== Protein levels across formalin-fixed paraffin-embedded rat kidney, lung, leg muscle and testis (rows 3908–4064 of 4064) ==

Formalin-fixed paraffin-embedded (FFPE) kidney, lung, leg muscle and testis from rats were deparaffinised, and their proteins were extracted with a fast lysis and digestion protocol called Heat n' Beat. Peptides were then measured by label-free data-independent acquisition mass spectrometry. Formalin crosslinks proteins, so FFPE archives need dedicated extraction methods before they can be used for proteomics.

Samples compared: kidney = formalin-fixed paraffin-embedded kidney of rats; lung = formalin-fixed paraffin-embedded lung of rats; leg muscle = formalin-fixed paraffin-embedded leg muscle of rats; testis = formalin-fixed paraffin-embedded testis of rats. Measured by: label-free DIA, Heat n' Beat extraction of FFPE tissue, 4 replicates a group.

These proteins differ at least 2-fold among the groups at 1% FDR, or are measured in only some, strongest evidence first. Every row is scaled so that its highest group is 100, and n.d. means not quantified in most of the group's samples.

gene	protein_name	kidney	lung	leg muscle	testis
Ift52	Intraflagellar transport 52	n.d.	n.d.	n.d.	100
Gtsf1	Gametocyte specific factor 1	n.d.	n.d.	n.d.	100
Odf1	Outer dense fiber protein 1	n.d.	n.d.	n.d.	100
Syce1	Synaptonemal complex central element protein 1	n.d.	n.d.	n.d.	100
Slc23a1	Solute carrier family 23 member 1	100	n.d.	n.d.	n.d.
Izumo4	IZUMO family member 4	n.d.	n.d.	n.d.	100
Kmo	Kynurenine 3-monooxygenase	100	n.d.	n.d.	n.d.
Gpx2	Glutathione peroxidase	n.d.	100	n.d.	n.d.
Fmo4	Dimethylaniline monooxygenase [N-oxide-forming] 4	100	n.d.	n.d.	n.d.
Upb1	Beta-ureidopropionase	100	n.d.	n.d.	n.d.
Shcbp1l	Testicular spindle-associated protein SHCBP1L	n.d.	n.d.	n.d.	100
Cyct	Cytochrome c, testis-specific	n.d.	n.d.	n.d.	100
Aqp5	Aquaporin-5	n.d.	100	n.d.	n.d.
S100a9	Protein S100-A9	n.d.	100	n.d.	n.d.
Phyhd1	Phytanoyl-CoA dioxygenase domain-containing protein 1	100	n.d.	n.d.	n.d.
Ropn1	Ropporin-1	n.d.	n.d.	n.d.	100
Slc5a2	Sodium/glucose cotransporter 2	100	n.d.	n.d.	n.d.
Smyd1	[histone H3]-lysine(4) N-trimethyltransferase	n.d.	n.d.	100	n.d.
Cyp1b1	Cytochrome P450 1B1	n.d.	n.d.	n.d.	100
Piwil2	Piwi-like protein 2	n.d.	n.d.	n.d.	100
Ddx4	RNA helicase	n.d.	n.d.	n.d.	100
Unc45b	Protein unc-45 homolog B	n.d.	n.d.	100	n.d.
Fhl4	Four and a half LIM domains protein 1	n.d.	n.d.	n.d.	100
Acsbg2	Long-chain-fatty-acid--CoA ligase ACSBG2	n.d.	n.d.	n.d.	100
Amn	Protein amnionless	100	n.d.	n.d.	n.d.
Actrt2	Actin-related protein T2	n.d.	n.d.	n.d.	100
Prodh2	Proline dehydrogenase	100	n.d.	n.d.	n.d.
Hsd3b1	3 beta-hydroxysteroid dehydrogenase/Delta 5-->4-isomerase type 1	n.d.	n.d.	n.d.	100
Fkbp6	peptidylprolyl isomerase	n.d.	n.d.	n.d.	100
Camk4	Calcium/calmodulin-dependent protein kinase type IV	n.d.	n.d.	n.d.	100
Cyp4a12	Cytochrome P450 4A12	100	n.d.	n.d.	n.d.
Slc25a31	ADP/ATP translocase	n.d.	n.d.	n.d.	100
Pbk	PDZ binding kinase	n.d.	n.d.	n.d.	100
Rpl3l	60S ribosomal protein L3-like	n.d.	n.d.	100	n.d.
Slc2a2	Solute carrier family 2, facilitated glucose transporter member 2	100	n.d.	n.d.	n.d.
Lyzl4	Lysozyme-like protein 4	n.d.	n.d.	n.d.	100
Cdiptos	CDIP transferase, opposite strand	n.d.	n.d.	n.d.	100
Cst8	Cystatin-8	n.d.	n.d.	n.d.	100
Fitm1	Fat storage-inducing transmembrane protein 1	n.d.	n.d.	100	n.d.
Tesmin	Tesmin	n.d.	n.d.	n.d.	100
Kiaa1210	KIAA1210 homolog	n.d.	n.d.	n.d.	100
Actl7b	Actin-like protein 7B	n.d.	n.d.	n.d.	100
Aldh8a1	2-aminomuconic semialdehyde dehydrogenase	100	n.d.	n.d.	n.d.
Agxt2	Alanine--glyoxylate aminotransferase 2, mitochondrial	100	n.d.	n.d.	n.d.
Cfap52		n.d.	n.d.	n.d.	100
Tktl2	transketolase	n.d.	n.d.	n.d.	100
Fam221a	Protein FAM221A	n.d.	n.d.	n.d.	100
Klhl40	Kelch-like family member 40	n.d.	n.d.	100	n.d.
Agmat	Guanidino acid hydrolase, mitochondrial	100	n.d.	n.d.	n.d.
Ift57	Intraflagellar transport protein 57 homolog	n.d.	n.d.	n.d.	100
Taf7l	TATA-box binding protein associated factor 7-like	n.d.	n.d.	n.d.	100
Mical3	F-actin monooxygenase	n.d.	n.d.	100	n.d.
Tnp2	Nuclear transition protein 2	n.d.	n.d.	n.d.	100
Slc44a4	Choline transporter-like protein 4	100	n.d.	n.d.	n.d.
Fsd2	Fibronectin type III and SPRY domain containing 2	n.d.	n.d.	100	n.d.
Tmem100	Transmembrane protein 100	n.d.	100	n.d.	n.d.
RGD1565655		n.d.	n.d.	n.d.	100
Rpl10l		n.d.	n.d.	n.d.	100
Slc22a24	Steroid transmembrane transporter SLC22A24	100	n.d.	n.d.	n.d.
Txndc2	Thioredoxin domain-containing protein 2	n.d.	n.d.	n.d.	100
Coro6	Coronin	n.d.	n.d.	100	n.d.
AABR07026557.1	Uncharacterized protein	n.d.	n.d.	n.d.	100
Prnd	Prion-like protein doppel	n.d.	n.d.	n.d.	100
Prob1	Proline-rich basic protein 1	n.d.	n.d.	100	n.d.
Prm3	Protamine-3	n.d.	n.d.	n.d.	100
Jsrp1	Junctional sarcoplasmic reticulum protein 1	n.d.	n.d.	100	n.d.
Tdrkh	Tudor and KH domain containing	n.d.	n.d.	n.d.	100
Prps1l1	ribose-phosphate diphosphokinase	n.d.	n.d.	n.d.	100
Jph1	Junctophilin	n.d.	n.d.	100	n.d.
Cdhr5	Cadherin-related family member 5	100	n.d.	n.d.	n.d.
Klhl36	Kelch-like protein 36	n.d.	n.d.	n.d.	100
Ccin	Calicin	n.d.	n.d.	n.d.	100
Miox	Inositol oxygenase	100	n.d.	n.d.	n.d.
Akap5		n.d.	100	n.d.	n.d.
Cdhr2	Cadherin-related family member 2	100	n.d.	n.d.	n.d.
Sult1b1	Sulfotransferase 1B1	100	n.d.	n.d.	n.d.
Dao	D-amino-acid oxidase	100	n.d.	n.d.	n.d.
Itgb3	Integrin beta-3	n.d.	100	n.d.	n.d.
Pck1	Phosphoenolpyruvate carboxykinase, cytosolic [GTP]	100	n.d.	n.d.	n.d.
Ttn		n.d.	n.d.	100	n.d.
Hbe2	Epsilon 2 globin	n.d.	100	n.d.	n.d.
S100g	Protein S100-G	n.d.	100	n.d.	n.d.
LOC100363535		n.d.	n.d.	n.d.	100
Stk31	Serine threonine kinase 31	n.d.	n.d.	n.d.	100
Fbxo36	F-box protein 36	n.d.	n.d.	n.d.	100
Stac3	SH3 and cysteine-rich domain-containing protein 3	n.d.	n.d.	100	n.d.
Pf4	Platelet factor 4	n.d.	100	n.d.	n.d.
Tmem247	Transmembrane protein 247	n.d.	n.d.	n.d.	100
Mylk2	Myosin light chain kinase 2, skeletal/cardiac muscle	n.d.	n.d.	100	n.d.
Spmip6	Sperm microtubule inner protein 6	n.d.	n.d.	n.d.	100
Prss37	Serine protease 37	n.d.	n.d.	n.d.	100
Spaca1	Sperm acrosome associated 1	n.d.	n.d.	n.d.	100
Akr1c1	Aldo-keto reductase family 1, member C1	100	n.d.	n.d.	n.d.
Ctag2l2	L antigen family member 3	n.d.	n.d.	n.d.	100
LOC134484068	Testis-specific gene A8 protein-like	n.d.	n.d.	n.d.	100
Spam1	Hyaluronidase PH-20	n.d.	n.d.	n.d.	100
Klhl31	Kelch-like protein 31	n.d.	n.d.	100	n.d.
Hspb9	Heat shock protein family B (small) member 9	n.d.	n.d.	n.d.	100
Tnni1	Troponin I, slow skeletal muscle	n.d.	n.d.	100	n.d.
Acsm2	medium-chain acyl-CoA ligase	100	n.d.	n.d.	n.d.
Cyp17a1	Steroid 17-alpha-hydroxylase/17,20 lyase	n.d.	n.d.	n.d.	100
Cyp4a2	Cytochrome P450 4A2	100	n.d.	n.d.	n.d.
Trim36	Tripartite motif-containing 36	n.d.	n.d.	n.d.	100
Tnnt3	Troponin T, fast skeletal muscle	n.d.	n.d.	100	n.d.
Enpp6	Glycerophosphocholine cholinephosphodiesterase ENPP6	100	n.d.	n.d.	n.d.
Spink2	Serine protease inhibitor Kazal-type 2	n.d.	n.d.	n.d.	100
Slc5a12		100	n.d.	n.d.	n.d.
Lypd10	Ly6/PLAUR domain containing 10	n.d.	n.d.	n.d.	100
Vsig1	V-set and immunoglobulin domain-containing protein 1	n.d.	n.d.	n.d.	100
Iyd	Iodotyrosine deiodinase 1	100	n.d.	n.d.	n.d.
Erhl1	Enhancer of rudimentary homolog	n.d.	n.d.	n.d.	100
S100a8	Protein S100-A8	n.d.	100	n.d.	n.d.
ENSRNOG00000065510	Late cornified envelope-like proline-rich protein 1	n.d.	n.d.	n.d.	100
Tcam1		n.d.	n.d.	n.d.	100
Mup4l1	Major urinary protein 5	100	n.d.	n.d.	n.d.
RGD1560203	Ferritin	n.d.	n.d.	n.d.	100
C9h2orf69	Similar to human chromosome 2 open reading frame 69	n.d.	n.d.	n.d.	100
Ubqln3	Ubiquilin-3	n.d.	n.d.	n.d.	100
Mgat4d	Alpha-1,3-mannosyl-glycoprotein 4-beta-N-acetylglucosaminyltransferase-like protein MGAT4D	n.d.	n.d.	n.d.	100
Ren1	Renin	100	n.d.	n.d.	n.d.
Tsks	Testis-specific serine kinase substrate	n.d.	n.d.	n.d.	100
Fam170b	Family with sequence similarity 170 member B	n.d.	n.d.	n.d.	100
Nat8b	N-acetyltransferase 8B	100	n.d.	n.d.	n.d.
Sult1c2	Sulfotransferase	100	n.d.	n.d.	n.d.
Obp3	Alpha-2u globulin PGCL4	100	n.d.	n.d.	n.d.
Mcpt8	Mast cell protease 8	n.d.	100	n.d.	n.d.
Hhatl	Hedgehog acyltransferase-like	n.d.	n.d.	100	n.d.
Tdrd1	Tudor domain containing 1	n.d.	n.d.	n.d.	100
Aadat	Kynurenine/alpha-aminoadipate aminotransferase, mitochondrial	100	n.d.	n.d.	n.d.
Cabyr	Calcium-binding tyrosine phosphorylation-regulated protein	n.d.	n.d.	n.d.	100
Dhrs7c	Dehydrogenase/reductase SDR family member 7C	n.d.	n.d.	100	n.d.
Rpgrip1	RPGR interacting protein 1	n.d.	n.d.	n.d.	100
Pdcl2	Phosducin-like 2	n.d.	n.d.	n.d.	100
Slc6a19	Sodium-dependent neutral amino acid transporter B(0)AT1	100	n.d.	n.d.	n.d.
Gprc5a	G protein-coupled receptor, class C, group 5, member A	n.d.	100	n.d.	n.d.
1700020N01Rikl	RIKEN cDNA 1700020N01 gene like	n.d.	n.d.	n.d.	100
Acy1b	Aminoacylase-1B	100	n.d.	n.d.	n.d.
Calml4	Calmodulin-like protein 4	100	n.d.	n.d.	n.d.
Il4i1	Amine oxidase	n.d.	n.d.	n.d.	100
Dcx	Doublecortin	n.d.	n.d.	n.d.	100
Lmod3	Leiomodin-3	n.d.	n.d.	100	n.d.
Ampd1	AMP deaminase 1	n.d.	n.d.	100	n.d.
Capn3	Calpain-3	n.d.	n.d.	100	n.d.
Ca12	Carbonic anhydrase	100	n.d.	n.d.	n.d.
Piwil1	Piwi-like RNA-mediated gene silencing 1	n.d.	n.d.	n.d.	100
Smcp	Sperm mitochondrial-associated cysteine-rich protein	n.d.	n.d.	n.d.	100
Dnajb3	DnaJ heat shock protein family (Hsp40) member B3	n.d.	n.d.	n.d.	100
Pdilt	Protein disulfide-isomerase-like protein of the testis	n.d.	n.d.	n.d.	100
Gldc		100	n.d.	n.d.	n.d.
Actl11	Actin-like 11	n.d.	n.d.	n.d.	100
Tnni2	Troponin I, fast skeletal muscle	n.d.	n.d.	100	n.d.
Khk	Ketohexokinase	100	n.d.	n.d.	n.d.
Uchl1	Ubiquitin carboxyl-terminal hydrolase isozyme L1	n.d.	n.d.	n.d.	100
Sh3gl3	Endophilin-A3	n.d.	n.d.	n.d.	100
Myl2	Myosin regulatory light chain 2, ventricular/cardiac muscle isoform	n.d.	n.d.	100	n.d.
Cby2	Protein chibby homolog 2	n.d.	n.d.	n.d.	100
Ngp	Neutrophilic granule protein	n.d.	100	n.d.	n.d.